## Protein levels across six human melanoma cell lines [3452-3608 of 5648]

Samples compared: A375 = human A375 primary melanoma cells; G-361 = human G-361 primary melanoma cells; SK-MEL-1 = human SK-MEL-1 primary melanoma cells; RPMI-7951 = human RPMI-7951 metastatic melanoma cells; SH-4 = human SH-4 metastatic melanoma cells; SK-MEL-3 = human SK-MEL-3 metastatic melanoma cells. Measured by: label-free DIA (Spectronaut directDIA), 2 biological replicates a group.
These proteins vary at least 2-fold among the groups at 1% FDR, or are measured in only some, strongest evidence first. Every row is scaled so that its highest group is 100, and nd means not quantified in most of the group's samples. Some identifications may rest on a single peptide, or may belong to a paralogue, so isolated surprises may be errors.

| gene name | protein name | A375 | G-361 | SK-MEL-1 | RPMI-7951 | SH-4 | SK-MEL-3 |
| --- | --- | --- | --- | --- | --- | --- | --- |
| PNPLA7 | Patatin-like phospholipase domain-containing protein 7 | 68 | 100 | 36 | 54 | 41 | 89 |
| ZNF362 | Zinc finger protein 362 | 18 | nd | nd | 79 | 100 | 61 |
| SLC30A9 | Proton-coupled zinc antiporter SLC30A9, mitochondrial | 65 | 26 | 100 | 62 | 35 | 61 |
| CXADR | Coxsackievirus and adenovirus receptor | 33 | 78 | 50 | 41 | 84 | 100 |
| GTPBP3 | 5-taurinomethyluridine-[tRNA] synthase subunit GTPB3, mitochondrial | 100 | 65 | 51 | 43 | 37 | 40 |
| NOCT | Nocturnin | 78 | 32 | 40 | 19 | 100 | 53 |
| DMXL2 | DmX-like protein 2 | 43 | 100 | 92 | 55 | 37 | 38 |
| SYP | Synaptophysin | nd | 86 | nd | 13 | 50 | 100 |
| ARHGEF40 | Rho guanine nucleotide exchange factor 40 | 94 | 100 | 39 | 93 | 81 | 46 |
| PRRX1 | Paired mesoderm homeobox protein 1 | 100 | nd | 63 | 60 | 31 | nd |
| SLC2A3 | Solute carrier family 2, facilitated glucose transporter member 3 | 100 | 34 | 72 | 49 | 76 | 95 |
| CYP4V2 | Cytochrome P450 4V2 | 22 | 100 | 26 | 37 | 37 | 19 |
| DENND4A | C-myc promoter-binding protein | 100 | 49 | 44 | 81 | 45 | 26 |
| GPC1 | Glypican-1 | nd | 19 | nd | 48 | 18 | 100 |
| CHMP2A | Charged multivesicular body protein 2a | 85 | 100 | 60 | 61 | 55 | 36 |
| NOA1 | Nitric oxide-associated protein 1 | 35 | 70 | 83 | 34 | 100 | 63 |
| GNL3 | Guanine nucleotide-binding protein-like 3 | 100 | 84 | 38 | 46 | 42 | 60 |
| GLUD2 | Glutamate dehydrogenase 2, mitochondrial | 29 | 93 | 57 | 39 | 33 | 100 |
| PICALM | Phosphatidylinositol-binding clathrin assembly protein | 57 | 39 | 50 | 100 | 48 | 42 |
| RRAGC | Ras-related GTP-binding protein C | 40 | 54 | 60 | 37 | 52 | 100 |
| NSUN5 | 28S rRNA (cytosine-C(5))-methyltransferase | 63 | 85 | 52 | 39 | 69 | 100 |
| CYTH2 | Cytohesin-2 | 100 | 32 | 42 | 56 | 25 | 31 |
| ABRAXAS2 | BRISC complex subunit Abraxas 2 | 100 | 42 | 65 | 53 | 53 | 33 |
| LARP1B | La-related protein 1B | 100 | 35 | 68 | 85 | 67 | 30 |
| SUGCT | Succinyl-CoA:glutarate CoA-transferase | 25 | 37 | 43 | 100 | 31 | 97 |
| GFPT1 | Glutamine--fructose-6-phosphate aminotransferase [isomerizing] 1 | 40 | 100 | 40 | 56 | 53 | 96 |
| KIF5C | Kinesin heavy chain isoform 5C | 22 | 100 | 35 | 56 | 62 | 41 |
| DUSP11 | RNA/RNP complex-1-interacting phosphatase | 33 | 100 | 38 | 69 | 55 | 82 |
| TMEM9 | Proton-transporting V-type ATPase complex assembly regulator TMEM9 | 27 | 39 | 58 | 34 | 69 | 100 |
| CA9 | Carbonic anhydrase 9 | 22 | nd | nd | 79 | nd | 100 |
| C12orf60 | Uncharacterized protein C12orf60 | nd | 100 | 30 | nd | 19 | nd |
| CC2D1B | Coiled-coil and C2 domain-containing protein 1B | 73 | 62 | 55 | 39 | 49 | 100 |
| SURF1 | Surfeit locus protein 1 | 48 | 88 | 45 | 33 | 100 | 58 |
| ALDH16A1 | Aldehyde dehydrogenase family 16 member A1 | 100 | 64 | 42 | 51 | 67 | 36 |
| EXOSC6 | Exosome complex component MTR3 | 100 | 55 | 49 | 82 | 52 | 41 |
| RFLNB | Refilin-B | nd | 62 | 21 | 100 | 38 | 43 |
| MSN | Moesin | 35 | 63 | 77 | 82 | 100 | 61 |
| R3HDM1 | R3H domain-containing protein 1 | 47 | 71 | 64 | 63 | 100 | 28 |
| PPP1R16A | Protein phosphatase 1 regulatory subunit 16A | 68 | 23 | 29 | 100 | 71 | 27 |
| ZNF638 | Zinc finger protein 638 | 60 | 22 | 23 | 57 | 21 | 100 |
| GPR137B | Integral membrane protein GPR137B | 23 | 100 | 41 | 13 | 39 | 68 |
| DSCC1 | Sister chromatid cohesion protein DCC1 | 100 | 34 | 70 | 60 | 84 | 41 |
| MB21D2 | Nucleotidyltransferase MB21D2 | 42 | 58 | 100 | 30 | 27 | 71 |
| IQGAP3 | Ras GTPase-activating-like protein IQGAP3 | 38 | 37 | 18 | 95 | 100 | 26 |
| EXD2 | Exonuclease 3'-5' domain-containing protein 2 | 34 | 65 | 95 | 67 | 100 | 22 |
| SNX14 | Sorting nexin-14 | 21 | 38 | 32 | 90 | 17 | 100 |
| HINT2 | Adenosine 5'-monophosphoramidase HINT2 | 100 | 42 | 30 | 66 | 40 | 68 |
| DCUN1D5 | DCN1-like protein 5 | 100 | 37 | 52 | 58 | 43 | 58 |
| SYK | Tyrosine-protein kinase SYK | nd | 48 | 100 | 18 | 41 | 18 |
| TMEM50A | Transmembrane protein 50A | 26 | 68 | 51 | 71 | 95 | 100 |
| IGFBP2 | Insulin-like growth factor-binding protein 2 | 18 | 33 | 36 | 72 | 26 | 100 |
| CDC37L1 | Hsp90 co-chaperone Cdc37-like 1 | 100 | 40 | 38 | 57 | 37 | 30 |
| MAPK8 | Mitogen-activated protein kinase 8 | 73 | 38 | 65 | 71 | 100 | 33 |
| CD9 | CD9 antigen | 43 | 31 | 69 | 41 | 51 | 100 |
| SMAD5 | Mothers against decapentaplegic homolog 5 | 64 | 32 | 70 | 40 | 100 | 49 |
| POGLUT1 | Protein O-glucosyltransferase 1 | 87 | 41 | 52 | 99 | 100 | 84 |
| ARFGAP1 | ADP-ribosylation factor GTPase-activating protein 1 | 57 | 71 | 64 | 49 | 38 | 100 |
| SMARCAL1 | SWI/SNF-related matrix-associated actin-dependent regulator of chromatin subfamily A-like protein 1 | 33 | 100 | 58 | 84 | 69 | 73 |
| USP40 | Ubiquitin carboxyl-terminal hydrolase 40 | 42 | 100 | 62 | 31 | 56 | 53 |
| IDH2 | Isocitrate dehydrogenase [NADP], mitochondrial | 43 | 82 | 59 | 92 | 100 | 87 |
| RPUSD3 | Mitochondrial mRNA pseudouridine synthase RPUSD3 | 61 | 92 | 77 | 31 | 100 | 76 |
| COA3 | Cytochrome c oxidase assembly factor 3 homolog, mitochondrial | 25 | 71 | 100 | 43 | 56 | 91 |
| TMEM258 | Dolichyl-diphosphooligosaccharide--protein glycosyltransferase subunit TMEM258 | 19 | 39 | 50 | 35 | 39 | 100 |
| LRRC8A | Volume-regulated anion channel subunit LRRC8A | 54 | 100 | 33 | 45 | 54 | 72 |
| AKR1B1 | Aldo-keto reductase family 1 member B1 | 44 | 43 | 100 | 57 | 77 | 59 |
| PIK3R1 | Phosphatidylinositol 3-kinase regulatory subunit alpha | 53 | 100 | 92 | 59 | 63 | 40 |
| TTLL12 | Tubulin--tyrosine ligase-like protein 12 | 79 | 97 | 53 | 41 | 100 | 80 |
| BCL2A1 | Bcl-2-related protein A1 | 23 | 100 | 85 | nd | 34 | 61 |
| PIGW | Glucosaminyl-phosphatidylinositol-acyltransferase PIGW | nd | 29 | 38 | 48 | 21 | 100 |
| HSD17B12 | Very-long-chain 3-oxoacyl-CoA reductase | 26 | 72 | 79 | 32 | 37 | 100 |
| PCNA | Proliferating cell nuclear antigen | 41 | 59 | 59 | 77 | 100 | 66 |
| ABL2 | Tyrosine-protein kinase ABL2 | 79 | 45 | 47 | 36 | 87 | 100 |
| PPP5C | Serine/threonine-protein phosphatase 5 | 100 | 40 | 96 | 70 | 81 | 59 |
| EXOC6 | Exocyst complex component 6 | 57 | 60 | 100 | 39 | 71 | 64 |
| UBE2J2 | Ubiquitin-conjugating enzyme E2 J2 | 28 | 77 | 54 | 94 | 34 | 100 |
| PDCD6 | Programmed cell death protein 6 | 99 | 100 | 66 | 54 | 43 | 65 |
| TERF1 | Telomeric repeat-binding factor 1 | 68 | 93 | 100 | 14 | 65 | 74 |
| PEX26 | Peroxisome assembly protein 26 | 89 | 100 | 44 | 13 | 53 | 60 |
| TAF2 | Transcription initiation factor TFIID subunit 2 | 100 | 47 | 35 | 81 | 54 | 34 |
| GMEB1 | Glucocorticoid modulatory element-binding protein 1 | 81 | 49 | 57 | 100 | 47 | 34 |
| GLTP | Glycolipid transfer protein | 54 | 88 | 38 | 39 | 49 | 100 |
| TRAPPC2L | Trafficking protein particle complex subunit 2-like protein | 56 | 70 | 100 | 41 | 90 | 62 |
| DNPEP | Aspartyl aminopeptidase | 40 | 83 | 70 | 80 | 71 | 100 |
| CMTM3 | CKLF-like MARVEL transmembrane domain-containing protein 3 | 49 | 58 | 95 | 100 | 33 | 69 |
| HEXIM1 | Protein HEXIM1 | 86 | 66 | 66 | 37 | 77 | 100 |
| LBR | Delta(14)-sterol reductase LBR | 44 | 20 | 41 | 65 | 100 | 51 |
| UBE2F | NEDD8-conjugating enzyme UBE2F | 100 | 99 | 54 | 35 | 61 | 46 |
| GPKOW | G-patch domain and KOW motifs-containing protein | 62 | 55 | 48 | 100 | 61 | 40 |
| STXBP3 | Syntaxin-binding protein 3 | 70 | 59 | 38 | 100 | 45 | 65 |
| UBE2B | Ubiquitin-conjugating enzyme E2 B | 38 | 58 | 75 | 22 | 49 | 100 |
| UFD1 | Ubiquitin recognition factor in ER-associated degradation protein 1 | 54 | 87 | 97 | 38 | 76 | 100 |
| SYTL4 | Synaptotagmin-like protein 4 | 43 | 100 | 80 | 58 | 24 | 42 |
| GDAP1 | Ganglioside-induced differentiation-associated protein 1 | 60 | 100 | 40 | 21 | 49 | 86 |
| SUOX | Sulfite oxidase, mitochondrial | 100 | 46 | 33 | 87 | 80 | 72 |
| RAB6C | Ras-related protein Rab-6C | 29 | 79 | 100 | 37 | 70 | 76 |
| PLEKHA8P1/PLEKHA8 | Putative protein PLEKHA9 | nd | 100 | 27 | nd | 26 | 66 |
| ACAN | Aggrecan core protein | 100 | nd | nd | 16 | nd | 53 |
| PRCC | Proline-rich protein PRCC | 100 | 64 | 47 | 56 | 35 | 40 |
| BAZ1A | Bromodomain adjacent to zinc finger domain protein 1A | 48 | 35 | 45 | 100 | 66 | 32 |
| SLC25A6 | ADP/ATP translocase 3 | 26 | 27 | 100 | 43 | 77 | 53 |
| EURL | Protein EURL homolog | nd | 37 | 100 | 24 | 58 | 48 |
| STAT5B | Signal transducer and activator of transcription 5B | 78 | 94 | 100 | 41 | 69 | 51 |
| FBXL20 | F-box/LRR-repeat protein 20 | 100 | 70 | 80 | 75 | 33 | 27 |
| ARL6 | ADP-ribosylation factor-like protein 6 | 86 | 100 | 96 | 36 | 60 | 89 |
| RAB1A | Ras-related protein Rab-1A | 26 | 100 | 50 | 39 | 52 | 83 |
| MED17 | Mediator of RNA polymerase II transcription subunit 17 | 100 | 52 | 39 | 60 | 47 | 42 |
| ZBTB21 | Zinc finger and BTB domain-containing protein 21 | 39 | 32 | 43 | 100 | 46 | 52 |
| RBCK1 | RanBP-type and C3HC4-type zinc finger-containing protein 1 | 75 | 53 | 38 | 92 | 52 | 100 |
| STK35 | Serine/threonine-protein kinase 35 | 74 | 83 | 30 | 80 | 71 | 100 |
| NDUFAF1 | Complex I intermediate-associated protein 30, mitochondrial | 70 | 37 | 82 | 80 | 100 | 36 |
| PGAM5 | Serine/threonine-protein phosphatase PGAM5, mitochondrial | 100 | 51 | 38 | 65 | 60 | 56 |
| MTPN | Myotrophin | 53 | 79 | 100 | 31 | 90 | 74 |
| AP2A2 | AP-2 complex subunit alpha-2 | 56 | 52 | 45 | 100 | 40 | 90 |
| FAM219B | Protein FAM219B | 28 | 54 | 100 | 67 | 48 | 80 |
| MON1B | Vacuolar fusion protein MON1 homolog B | 69 | 68 | 100 | 54 | 56 | 35 |
| MVK | Mevalonate kinase | 54 | 62 | 81 | 38 | 61 | 100 |
| FAS | Tumor necrosis factor receptor superfamily member 6 | 51 | 38 | 98 | 100 | 30 | 24 |
| PPFIBP2 | Liprin-beta-2 | 74 | 100 | 89 | 93 | 45 | 40 |
| IBTK | Inhibitor of Bruton tyrosine kinase | 41 | 37 | 60 | 41 | 98 | 100 |
| SLC9A6 | Sodium/hydrogen exchanger 6 | 36 | 77 | 100 | 74 | 73 | 95 |
| DENND4B | DENN domain-containing protein 4B | 100 | 52 | 40 | 22 | 49 | 44 |
| INTS3 | Integrator complex subunit 3 | 100 | 66 | 38 | 63 | 53 | 58 |
| HNRNPC | Heterogeneous nuclear ribonucleoproteins C1/C2 | 91 | 67 | 53 | 100 | 69 | 38 |
| FPGT | Fucose-1-phosphate guanylyltransferase | 73 | 61 | 100 | 31 | 63 | 50 |
| MCCC2 | Methylcrotonoyl-CoA carboxylase beta chain, mitochondrial | 74 | 62 | 93 | 43 | 91 | 100 |
| RTCB | RNA-splicing ligase RtcB homolog | 80 | 100 | 73 | 98 | 38 | 80 |
| ARFIP2 | Arfaptin-2 | 100 | 88 | 19 | 43 | 29 | 36 |
| GATC | Glutamyl-tRNA(Gln) amidotransferase subunit C, mitochondrial | 38 | 64 | 68 | 74 | 60 | 100 |
| LTO1 | Protein LTO1 homolog | 24 | 94 | 39 | nd | 20 | 100 |
| PGS1 | CDP-diacylglycerol--glycerol-3-phosphate 3-phosphatidyltransferase, mitochondrial | 41 | 42 | 57 | 37 | 33 | 100 |
| UBE3C | Ubiquitin-protein ligase E3C | 100 | 91 | 84 | 41 | 95 | 59 |
| FOXO3 | Forkhead box protein O3 | 79 | 44 | 49 | 100 | 29 | 78 |
| MINK1 | Misshapen-like kinase 1 | 40 | 36 | 31 | 78 | 42 | 100 |
| TTC13 | Tetratricopeptide repeat protein 13 | 55 | 40 | 29 | 50 | 100 | 48 |
| PCMT1 | Protein-L-isoaspartate(D-aspartate) O-methyltransferase | 74 | 49 | 40 | 58 | 33 | 100 |
| TTLL11 | Tubulin polyglutamylase TTLL11 | 16 | 66 | 29 | 20 | 94 | 100 |
| PTGR3 | Prostaglandin reductase 3 | 48 | 49 | 100 | 43 | 69 | 36 |
| UFL1 | E3 UFM1-protein ligase 1 | 42 | 66 | 54 | 100 | 33 | 74 |
| ALKBH3 | Alpha-ketoglutarate-dependent dioxygenase alkB homolog 3 | 62 | 87 | 100 | 31 | 33 | 52 |
| RPGR | X-linked retinitis pigmentosa GTPase regulator | 100 | 45 | 33 | 18 | 24 | 19 |
| GOLM1 | Golgi membrane protein 1 | 43 | 100 | 64 | 42 | 89 | 66 |
| TIMM17B | Mitochondrial import inner membrane translocase subunit Tim17-B | 18 | 23 | 53 | 60 | 100 | 27 |
| IRF6 | Interferon regulatory factor 6 | nd | nd | 100 | 23 | nd | nd |
| NUMBL | Numb-like protein | 52 | 94 | 26 | 100 | 29 | 26 |
| C19orf47 | Uncharacterized protein C19orf47 | 88 | 100 | 64 | 95 | 38 | 48 |
| PNKP | Bifunctional polynucleotide phosphatase/kinase | 100 | 84 | 87 | 97 | 52 | 41 |
| ZC3H13 | Zinc finger CCCH domain-containing protein 13 | 39 | 41 | 100 | 37 | 59 | 45 |
| COX11 | Cytochrome c oxidase assembly protein COX11, mitochondrial | 31 | 61 | 68 | 27 | 36 | 100 |
| ANKRD40 | Ankyrin repeat domain-containing protein 40 | 52 | 25 | 100 | 34 | 86 | 89 |
| PRKAG1 | 5'-AMP-activated protein kinase subunit gamma-1 | 100 | 68 | 86 | 68 | 36 | 79 |
| PRDX6 | Peroxiredoxin-6 | 79 | 51 | 30 | 45 | 100 | 59 |
| RAB35 | Ras-related protein Rab-35 | 36 | 24 | 100 | 48 | 43 | 42 |
| CDC25C | M-phase inducer phosphatase 3 | 40 | 14 | 54 | 35 | 100 | 22 |
| ARB2A | Cotranscriptional regulator ARB2A | 76 | 47 | 100 | 75 | 72 | 33 |
| GALNT7 | N-acetylgalactosaminyltransferase 7 | 39 | 86 | 70 | 56 | 100 | 41 |
| CEP250 | Centrosome-associated protein CEP250 | 100 | 34 | 99 | 97 | 76 | 100 |
| RRP8 | Ribosomal RNA-processing protein 8 | 100 | 97 | 99 | 58 | 52 | 41 |